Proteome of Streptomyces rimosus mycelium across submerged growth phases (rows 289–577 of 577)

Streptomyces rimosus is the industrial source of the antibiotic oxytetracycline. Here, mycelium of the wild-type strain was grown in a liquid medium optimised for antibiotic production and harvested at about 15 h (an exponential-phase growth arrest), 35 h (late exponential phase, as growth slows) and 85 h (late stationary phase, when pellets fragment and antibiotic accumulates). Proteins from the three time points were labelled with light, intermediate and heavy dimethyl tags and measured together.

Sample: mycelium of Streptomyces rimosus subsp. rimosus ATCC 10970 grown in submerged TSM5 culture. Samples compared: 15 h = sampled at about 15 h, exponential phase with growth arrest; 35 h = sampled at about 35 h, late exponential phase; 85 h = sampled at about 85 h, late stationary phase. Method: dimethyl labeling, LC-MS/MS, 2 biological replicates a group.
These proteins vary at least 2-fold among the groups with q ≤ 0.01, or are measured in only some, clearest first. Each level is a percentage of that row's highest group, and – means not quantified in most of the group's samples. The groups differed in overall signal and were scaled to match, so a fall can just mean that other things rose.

id,protein name,15 h,35 h,85 h
CP048261.1_prot_QST84278.1_6433,pyruvate dehydrogenase,19,53,100
CP048261.1_prot_QST83040.1_4985,RDD family protein,100,63,19
CP048261.1_prot_QST81153.1_2800,xanthine dehydrogenase family protein molybdopterin-binding subunit,22,30,100
nadA,quinolinate synthase NadA,100,57,25
rplV,50S ribosomal protein L22,100,82,21
CP048261.1_prot_QST82047.1_3838,redox-sensing transcriptional repressor Rex,78,100,28
rplF,50S ribosomal protein L6,100,81,18
CP048261.1_prot_QST79626.1_1012,pyridoxal phosphate-dependent aminotransferase,100,73,19
CP048261.1_prot_QST81479.1_3181,imidazolonepropionase,28,100,98
CP048261.1_prot_QST79052.1_332,hypothetical protein,100,91,24
CP048261.1_prot_QST80937.1_2539,acyl carrier protein,78,100,24
CP048261.1_prot_QST86107.1_4644,L-aspartate oxidase,100,69,25
CP048261.1_prot_QST83191.1_5162,thioredoxin domain-containing protein,29,51,100
CP048261.1_prot_QST79974.1_1414,glycerophosphodiester phosphodiesterase,24,36,100
CP048261.1_prot_QST80579.1_2116,ArsA family ATPase,91,100,20
murJ,murein biosynthesis integral membrane protein MurJ,100,66,18
CP048261.1_prot_QST86387.1_6920,transketolase,21,100,20
CP048261.1_prot_QST80517.1_2048,thioredoxin domain-containing protein,100,69,32
CP048261.1_prot_QST81126.1_2771,superoxide dismutase,28,61,100
rpsC,30S ribosomal protein S3,100,77,23
CP048261.1_prot_QST83265.1_5250,APC family permease,100,49,23
CP048261.1_prot_QST84855.1_7111,PPOX class F420-dependent oxidoreductase,20,45,100
CP048261.1_prot_QST83374.1_5373,catalase,38,25,100
CP048261.1_prot_QST83250.1_5234,malonic semialdehyde reductase,100,95,30
narJ,nitrate reductase molybdenum cofactor assembly chaperone,100,48,20
rpsM,30S ribosomal protein S13,100,76,19
CP048261.1_prot_QST82329.1_4166,AAA family ATPase,56,100,25
CP048261.1_prot_QST82724.1_4623,betaine/proline/choline family ABC transporter ATP-binding protein,100,41,22
CP048261.1_prot_QST82904.1_4827,trehalose-6-phosphate synthase,31,47,100
rpsG,30S ribosomal protein S7,100,72,21
rplQ,50S ribosomal protein L17,100,88,21
CP048261.1_prot_QST84486.1_6669,4a-hydroxytetrahydrobiopterin dehydratase,35,22,100
CP048261.1_prot_QST81327.1_3009,cysteine synthase,43,28,100
pgl,6-phosphogluconolactonase,31,47,100
CP048261.1_prot_QST83709.1_5761,roadblock/LC7 domain-containing protein,100,84,32
CP048261.1_prot_QST79864.1_1290,"bifunctional 3,4-dihydroxy-2-butanone-4-phosphate synthase/GTP cyclohydrolase II",100,84,27
CP048261.1_prot_QST79677.1_1068,roadblock/LC7 domain-containing protein,100,75,21
CP048261.1_prot_QST84470.1_6648,hypothetical protein,28,100,32
CP048261.1_prot_QST83733.1_5786,D-alanine--D-alanine ligase,100,77,32
CP048261.1_prot_QST84193.1_6329,type 1 glutamine amidotransferase,21,37,100
CP048261.1_prot_QST82044.1_3835,bifunctional uroporphyrinogen-III C-methyltransferase/uroporphyrinogen-III synthase,100,91,29
paaN,phenylacetic acid degradation protein PaaN,24,36,100
CP048261.1_prot_QST80389.1_1898,glucose-6-phosphate dehydrogenase,34,41,100
CP048261.1_prot_QST85158.1_7519,SAM-dependent methyltransferase,20,30,100
CP048261.1_prot_QST86000.1_3688,hypothetical protein,78,100,28
CP048261.1_prot_QST79596.1_980,glutathione peroxidase,30,56,100
CP048261.1_prot_QST81601.1_3320,alpha-mannosidase,27,27,100
CP048261.1_prot_QST82046.1_3837,glutamyl-tRNA reductase,98,100,31
CP048262.1_prot_QST86572.1_54,MFS transporter,27,26,100
narH,nitrate reductase subunit beta,100,100,29
CP048261.1_prot_QST83887.1_5960,DNA starvation/stationary phase protection protein,29,45,100
CP048261.1_prot_QST81326.1_3008,MBL fold metallo-hydrolase,26,26,100
cydD,thiol reductant ABC exporter subunit CydD,100,84,31
CP048261.1_prot_QST84864.1_7123,acyl-CoA thioesterase II,23,21,100
CP048261.1_prot_QST82008.1_3792,hypothetical protein,100,47,26
CP048261.1_prot_QST85812.1_2156,hypothetical protein,26,83,100
CP048261.1_prot_QST80614.1_2157,bifunctional adenosylcobinamide kinase/adenosylcobinamide-phosphate guanylyltransferase,21,31,100
hydA,dihydropyrimidinase,25,39,100
rpsP,30S ribosomal protein S16,100,80,22
CP048261.1_prot_QST83330.1_5325,DEAD/DEAH box helicase,100,72,28
CP048261.1_prot_QST80637.1_2184,DUF4191 domain-containing protein,100,83,28
CP048261.1_prot_QST81437.1_3134,hypothetical protein,76,100,23
CP048261.1_prot_QST83631.1_5672,L-serine ammonia-lyase,100,51,25
rpsA,30S ribosomal protein S1,100,87,33
raiA,ribosome-associated translation inhibitor RaiA,36,100,23
CP048261.1_prot_QST82700.1_4596,glutamate decarboxylase,24,58,100
CP048261.1_prot_QST81931.1_3700,SDR family oxidoreductase,33,66,100
CP048261.1_prot_QST81568.1_3281,SDR family oxidoreductase,28,44,100
rpsE,30S ribosomal protein S5,100,79,23
CP048261.1_prot_QST80049.1_1500,glycine betaine/L-proline ABC transporter ATP-binding protein,100,61,27
CP048261.1_prot_QST79498.1_859,molybdopterin-dependent oxidoreductase,31,27,100
CP048261.1_prot_QST83993.1_6085,flotillin family protein,100,27,25
CP048261.1_prot_QST83333.1_5328,DUF3107 domain-containing protein,100,99,32
rpsB,30S ribosomal protein S2,100,83,32
CP048261.1_prot_QST82582.1_4461,class I SAM-dependent methyltransferase,100,66,28
clpB,ATP-dependent chaperone ClpB,30,34,100
CP048261.1_prot_QST81235.1_2901,TetR/AcrR family transcriptional regulator,95,100,32
rpsH,30S ribosomal protein S8,100,92,28
dusB,tRNA dihydrouridine synthase DusB,100,53,27
CP048261.1_prot_QST80981.1_2594,adenosine deaminase,92,100,26
CP048261.1_prot_QST80938.1_2540,beta-ketoacyl-,100,76,27
CP048261.1_prot_QST83657.1_5700,aldo/keto reductase,31,42,100
CP048261.1_prot_QST81229.1_2895,hypothetical protein,71,100,25
manA,"mannose-6-phosphate isomerase, class I",34,47,100
CP048261.1_prot_QST86237.1_5757,roadblock/LC7 domain-containing protein,100,69,29
CP048261.1_prot_QST80361.1_1866,DUF839 domain-containing protein,25,38,100
recQ,DNA helicase RecQ,100,94,35
argB,acetylglutamate kinase,100,77,33
CP048261.1_prot_QST80273.1_1765,YbhB/YbcL family Raf kinase inhibitor-like protein,36,59,100
CP048261.1_prot_QST80416.1_1928,maleylpyruvate isomerase family mycothiol-dependent enzyme,29,55,100
CP048261.1_prot_QST85162.1_7523,hypothetical protein,29,35,100
CP048261.1_prot_QST85289.1_7670,DegT/DnrJ/EryC1/StrS family aminotransferase,25,37,100
CP048261.1_prot_QST83706.1_5758,HAMP domain-containing protein,100,81,31
CP048261.1_prot_QST82282.1_4111,3-hydroxyacyl-CoA dehydrogenase,26,31,100
CP048261.1_prot_QST80949.1_2555,organic hydroperoxide resistance protein,30,36,100
CP048261.1_prot_QST86047.1_4051,Uma2 family endonuclease,33,40,100
CP048261.1_prot_QST81837.1_3597,nucleotide sugar dehydrogenase,45,100,26
CP048261.1_prot_QST83559.1_5590,methylmalonyl-CoA mutase family protein,50,100,36
glnA,type I glutamate--ammonia ligase,100,75,36
CP048261.1_prot_QST82738.1_4638,SAM-dependent methyltransferase,31,55,100
CP048261.1_prot_QST79473.1_830,nitrate reductase subunit alpha,86,100,35
CP048261.1_prot_QST81343.1_3028,NAD(P)/FAD-dependent oxidoreductase,34,35,100
CP048261.1_prot_QST82337.1_4174,serine/threonine protein kinase,100,51,29
CP048261.1_prot_QST82817.1_4728,VOC family protein,30,40,100
CP048262.1_prot_QST86672.1_176,NAD(P)-dependent oxidoreductase,27,35,100
CP048261.1_prot_QST81981.1_3757,hypothetical protein,27,34,100
CP048261.1_prot_QST84657.1_6877,ABC transporter permease,100,83,27
CP048261.1_prot_QST85910.1_2877,sugar phosphate isomerase/epimerase,27,34,100
CP048261.1_prot_QST85944.1_3183,allantoate amidohydrolase,30,100,58
CP048261.1_prot_QST79991.1_1432,acetylornithine transaminase,100,72,34
CP048261.1_prot_QST84658.1_6878,ABC transporter ATP-binding protein,100,69,30
CP048261.1_prot_QST83122.1_5081,BMP family ABC transporter substrate-binding protein,100,74,32
CP048261.1_prot_QST85943.1_3182,formimidoylglutamate deiminase,33,100,54
CP048261.1_prot_QST83927.1_6008,vitamin B12-dependent ribonucleotide reductase,100,94,35
rpsD,30S ribosomal protein S4,100,87,28
CP048261.1_prot_QST81173.1_2824,Cys-Gln thioester bond-forming surface protein,100,75,33
CP048261.1_prot_QST84237.1_6383,nitrite/sulfite reductase,44,37,100
shc,squalene--hopene cyclase,31,100,66
CP048261.1_prot_QST84483.1_6665,helix-turn-helix transcriptional regulator,100,83,29
greA,transcription elongation factor GreA,100,72,30
CP048261.1_prot_QST84908.1_7181,lactonase family protein,30,37,100
CP048261.1_prot_QST80262.1_1754,ABC transporter substrate-binding protein,37,38,100
corA,magnesium/cobalt transporter CorA,31,47,100
CP048261.1_prot_QST80141.1_1605,NUDIX domain-containing protein,31,66,100
nuoE,NADH-quinone oxidoreductase subunit NuoE,31,96,100
CP048261.1_prot_QST80838.1_2421,class I SAM-dependent methyltransferase,91,100,32
CP048261.1_prot_QST81345.1_3030,FAD-binding protein,29,37,100
CP048261.1_prot_QST83473.1_5492,roadblock/LC7 domain-containing protein,100,67,29
pafA,Pup--protein ligase,27,53,100
CP048261.1_prot_QST83254.1_5238,4-hydroxy-3-methylbut-2-enyl diphosphate reductase,77,100,34
CP048261.1_prot_QST81022.1_2647,glycine--tRNA ligase,100,83,40
CP048261.1_prot_QST83708.1_5760,DUF742 domain-containing protein,100,47,29
CP048261.1_prot_QST83486.1_5507,cytochrome P450,100,91,33
secD,protein translocase subunit SecD,100,69,34
clpX,ATP-dependent Clp protease ATP-binding subunit ClpX,100,78,34
CP048261.1_prot_QST85597.1_295,amidase domain-containing protein,100,78,29
CP048261.1_prot_QST86302.1_6283,sugar ABC transporter substrate-binding protein,31,48,100
rimO,30S ribosomal protein S12 methylthiotransferase RimO,100,72,30
CP048261.1_prot_QST81112.1_2754,trigger factor,100,87,31
groL,chaperonin GroEL,100,92,39
CP048262.1_prot_QST86562.1_39,hypothetical protein,32,35,100
CP048261.1_prot_QST80082.1_1535,glycerol-3-phosphate dehydrogenase/oxidase,60,100,35
CP048261.1_prot_QST79354.1_690,alpha/beta hydrolase,29,42,100
CP048261.1_prot_QST83090.1_5044,FBP domain-containing protein,100,56,31
CP048261.1_prot_QST82714.1_4611,zinc-dependent metalloprotease,38,43,100
CP048261.1_prot_QST81468.1_3169,MFS transporter,100,61,36
CP048261.1_prot_QST80631.1_2178,TIGR01777 family protein,35,64,100
CP048261.1_prot_QST83183.1_5152,MarR family transcriptional regulator,100,69,31
ispG,flavodoxin-dependent (E)-4-hydroxy-3-methylbut-2-enyl-diphosphate synthase,100,81,38
CP048261.1_prot_QST80393.1_1903,RNA polymerase-binding protein RbpA,100,54,32
CP048261.1_prot_QST85096.1_7432,NUDIX hydrolase,34,55,100
CP048261.1_prot_QST86205.1_5485,Uma2 family endonuclease,32,44,100
opcA,glucose-6-phosphate dehydrogenase assembly protein OpcA,42,57,100
CP048261.1_prot_QST83785.1_5848,elongation factor Ts,100,85,43
whiA,DNA-binding protein WhiA,83,100,30
metH,methionine synthase,53,39,100
CP048261.1_prot_QST84489.1_6675,methyltransferase domain-containing protein,36,33,100
CP048261.1_prot_QST83924.1_6005,ATP-dependent DNA helicase,100,92,33
CP048261.1_prot_QST80246.1_1735,glycoside hydrolase family 15 protein,39,48,100
CP048261.1_prot_QST81246.1_2913,NAD(P)H-binding protein,38,59,100
nucS,endonuclease NucS,100,78,38
CP048261.1_prot_1570,helix-turn-helix transcriptional regulator,69,100,33
CP048261.1_prot_QST85539.1_7980,cytochrome P450,100,79,34
tal,transaldolase,41,51,100
CP048261.1_prot_4494,flotillin,100,82,37
CP048261.1_prot_QST79665.1_1056,acetoacetate--CoA ligase,36,58,100
CP048261.1_prot_QST83198.1_5169,pyridoxal phosphate-dependent aminotransferase,100,81,38
CP048261.1_prot_QST85734.1_1563,hypothetical protein,100,95,38
pruA,L-glutamate gamma-semialdehyde dehydrogenase,100,85,39
CP048261.1_prot_QST81984.1_3761,menaquinone biosynthesis protein,91,100,37
pdxH,pyridoxamine 5-phosphate oxidase,34,34,100
gabT,4-aminobutyrate--2-oxoglutarate transaminase,100,82,39
CP048261.1_prot_QST86127.1_4824,extracellular solute-binding protein,100,96,36
CP048261.1_prot_QST85672.1_1020,acyl-CoA synthetase,40,81,100
CP048261.1_prot_QST83415.1_5420,hypothetical protein,43,70,100
CP048261.1_prot_QST79611.1_997,SDR family oxidoreductase,100,69,32
CP048261.1_prot_QST82294.1_4128,FMN-dependent NADH-azoreductase,96,100,34
cysD,sulfate adenylyltransferase subunit CysD,49,33,100
rlmN,23S rRNA (adenine(2503)-C(2))-methyltransferase RlmN,100,90,36
murA,UDP-N-acetylglucosamine 1-carboxyvinyltransferase,100,54,33
CP048261.1_prot_QST82375.1_4218,cystathionine gamma-lyase,43,36,100
pdxS,pyridoxal 5-phosphate synthase lyase subunit PdxS,100,94,42
infB,translation initiation factor IF-2,100,73,34
CP048261.1_prot_QST81538.1_3250,50S ribosomal protein L25/general stress protein Ctc,100,85,35
CP048261.1_prot_QST83966.1_6053,VOC family protein,42,61,100
CP048261.1_prot_1081,hypothetical protein,100,83,35
CP048261.1_prot_QST79863.1_1289,"6,7-dimethyl-8-ribityllumazine synthase",43,79,100
CP048261.1_prot_QST82327.1_4164,single-stranded DNA-binding protein,100,72,38
prcA,proteasome subunit alpha,43,62,100
CP048261.1_prot_QST83825.1_5892,aldehyde dehydrogenase family protein,82,100,36
CP048261.1_prot_QST80384.1_1892,heme A synthase,100,89,36
gmk,guanylate kinase,100,99,44
CP048261.1_prot_QST85283.1_7663,type I polyketide synthase,38,52,100
CP048261.1_prot_QST80581.1_2119,long-chain fatty acid--CoA ligase,100,64,41
CP048261.1_prot_QST82617.1_4504,penicillin-binding protein,100,89,34
CP048261.1_prot_QST81463.1_3164,5-(carboxyamino)imidazole ribonucleotide synthase,100,81,44
CP048261.1_prot_QST83232.1_5213,Lsr2 family protein,100,94,36
purH,bifunctional phosphoribosylaminoimidazolecarboxamide formyltransferase/IMP cyclohydrolase,100,93,44
CP048261.1_prot_QST83241.1_5222,SPFH domain-containing protein,100,59,42
CP048261.1_prot_QST83074.1_5024,carboxymuconolactone decarboxylase family protein,44,37,100
hutH,histidine ammonia-lyase,43,100,58
lipA,lipoyl synthase,100,87,37
secF,protein translocase subunit SecF,100,65,41
CP048261.1_prot_QST84048.1_6157,hypothetical protein,100,76,41
metF,methylenetetrahydrofolate reductase,38,54,100
CP048261.1_prot_QST85727.1_1482,translation initiation factor IF-3,100,82,38
CP048261.1_prot_QST80343.1_1843,alpha/beta hydrolase,37,40,100
CP048261.1_prot_QST82250.1_4075,maleylpyruvate isomerase family mycothiol-dependent enzyme,41,57,100
hpnD,presqualene diphosphate synthase HpnD,38,100,51
CP048261.1_prot_QST85648.1_818,GAF domain-containing sensor histidine kinase,44,70,100
iolD,"3D-(3,5/4)-trihydroxycyclohexane-1,2-dione acylhydrolase (decyclizing)",38,36,100
CP048261.1_prot_QST81208.1_2870,citrate synthase,47,54,100
CP048261.1_prot_QST81867.1_3631,bifunctional ADP-dependent NAD(P)H-hydrate dehydratase/NAD(P)H-hydrate epimerase,41,42,100
CP048261.1_prot_QST80699.1_2263,hypothetical protein,37,80,100
msrB,peptide-methionine (R)-S-oxide reductase MsrB,41,66,100
CP048261.1_prot_QST83987.1_6077,response regulator,39,50,100
CP048261.1_prot_QST80935.1_2537,ACP S-malonyltransferase,100,91,46
CP048261.1_prot_QST82920.1_4843,hypothetical protein,39,58,100
CP048261.1_prot_QST83079.1_5030,serine hydroxymethyltransferase,100,89,44
CP048261.1_prot_QST80336.1_1834,threonine-phosphate decarboxylase,100,84,41
argH,argininosuccinate lyase,100,70,45
CP048261.1_prot_QST81808.1_3562,hypothetical protein,59,100,39
CP048261.1_prot_QST79847.1_1272,GNAT family N-acetyltransferase,70,100,43
fusA,elongation factor G,100,84,45
CP048261.1_prot_QST83707.1_5759,ATP/GTP-binding protein,100,70,43
mug,G/U mismatch-specific DNA glycosylase,39,40,100
trpC,indole-3-glycerol phosphate synthase TrpC,45,55,100
CP048261.1_prot_QST82351.1_4188,single-stranded DNA-binding protein,100,79,48
CP048261.1_prot_QST83865.1_5938,type VII secretion protein EccC,100,83,42
CP048261.1_prot_QST81624.1_3352,amidohydrolase,39,78,100
CP048261.1_prot_QST80378.1_1886,non-heme iron oxygenase ferredoxin subunit,74,100,41
CP048261.1_prot_QST80294.1_1790,TldD/PmbA family protein,44,40,100
CP048261.1_prot_QST80233.1_1719,(d)CMP kinase,100,93,45
CP048261.1_prot_QST81530.1_3242,hypothetical protein,100,90,43
lepA,elongation factor 4,100,73,48
CP048261.1_prot_QST81609.1_3333,molybdopterin molybdotransferase MoeA,45,58,100
CP048261.1_prot_QST82267.1_4095,response regulator transcription factor,46,59,100
CP048261.1_prot_QST79954.1_1393,aminodeoxychorismate lyase,47,57,100
CP048261.1_prot_2951,hypothetical protein,76,100,41
CP048261.1_prot_QST81872.1_3636,phosphoglucosamine mutase,100,98,45
CP048261.1_prot_QST82573.1_4450,DNA polymerase III subunit gamma and tau,100,60,46
CP048261.1_prot_QST79895.1_1326,DNA-directed RNA polymerase subunit omega,100,91,44
ftsZ,cell division protein FtsZ,66,100,44
CP048261.1_prot_QST83278.1_5265,dipeptide ABC transporter ATP-binding protein,100,43,58
eccE,type VII secretion protein EccE,100,77,41
gnd,decarboxylating 6-phosphogluconate dehydrogenase,46,67,100
CP048261.1_prot_QST82971.1_4904,citrate synthase 2,44,47,100
gatA,Asp-tRNA(Asn)/Glu-tRNA(Gln) amidotransferase subunit GatA,100,92,46
CP048261.1_prot_QST80588.1_2128,Lrp/AsnC family transcriptional regulator,45,81,100
fahA,fumarylacetoacetase,46,59,100
eccD,type VII secretion integral membrane protein EccD,100,71,44
folK,2-amino-4-hydroxy-6-hydroxymethyldihydropteridine diphosphokinase,46,62,100
prcB,proteasome subunit beta,48,63,100
CP048261.1_prot_QST83147.1_5113,purine-nucleoside phosphorylase,100,91,44
CP048261.1_prot_QST80363.1_1869,hypothetical protein,100,81,46
CP048261.1_prot_QST84091.1_6204,cell division protein SepF,100,77,44
CP048261.1_prot_QST82679.1_4570,arylamine N-acetyltransferase,94,100,43
CP048261.1_prot_QST81368.1_3057,integration host factor,100,78,46
CP048261.1_prot_QST80674.1_2233,glutamine synthetase,47,50,100
CP048261.1_prot_QST85890.1_2742,rod shape-determining protein,47,53,100
CP048261.1_prot_QST81323.1_3005,PTS transporter subunit EIIB,80,100,44
CP048261.1_prot_QST80950.1_2556,NADP-dependent oxidoreductase,45,55,100
CP048261.1_prot_QST83508.1_5533,transcription termination factor Rho,100,79,46
yidC,membrane protein insertase YidC,100,83,45
CP048261.1_prot_QST80040.1_1490,3-oxoacyl-ACP reductase,44,90,100
CP048261.1_prot_QST83226.1_5207,PhoH family protein,43,100,89
mqnC,dehypoxanthine futalosine cyclase,86,100,46
CP048261.1_prot_QST83361.1_5359,stress protein,100,93,45
CP048261.1_prot_QST85684.1_1148,DinB family protein,46,64,100
CP048261.1_prot_QST79803.1_1221,DeoR/GlpR transcriptional regulator,47,58,100
CP048261.1_prot_QST83410.1_5415,GNAT family N-acetyltransferase,89,100,45
efeB,deferrochelatase/peroxidase EfeB,100,95,46
purS,phosphoribosylformylglycinamidine synthase subunit PurS,97,100,47
rsgA,ribosome small subunit-dependent GTPase A,100,90,50
CP048261.1_prot_QST80602.1_2143,iron-sulfur cluster assembly accessory protein,100,72,49
CP048261.1_prot_QST81093.1_2730,ribonuclease E/G,100,98,46
CP048261.1_prot_QST80541.1_2075,carbonic anhydrase,47,59,100
rocD,ornithine--oxo-acid transaminase,47,67,100
CP048261.1_prot_QST82986.1_4922,STAS domain-containing protein,64,49,100
CP048261.1_prot_QST83180.1_5149,cystathionine gamma-synthase,83,100,49
CP048261.1_prot_QST82118.1_3925,aspartate aminotransferase family protein,49,49,100
CP048261.1_prot_QST80277.1_1770,ABC transporter ATP-binding protein,100,59,47
CP048261.1_prot_QST85914.1_2903,ATP-grasp domain-containing protein,50,100,53
CP048261.1_prot_QST79866.1_1292,riboflavin synthase,49,100,83
CP048261.1_prot_QST81501.1_3209,hypothetical protein,100,65,50
eda,bifunctional 4-hydroxy-2-oxoglutarate aldolase/2-dehydro-3-deoxy-phosphogluconate aldolase,49,78,100
CP048261.1_prot_QST80591.1_2131,ubiquinol-cytochrome c reductase cytochrome b subunit,100,87,50
CP048261.1_prot_QST83117.1_5074,hypothetical protein,100,55,50
CP048261.1_prot_QST86103.1_4609,inorganic diphosphatase,100,93,50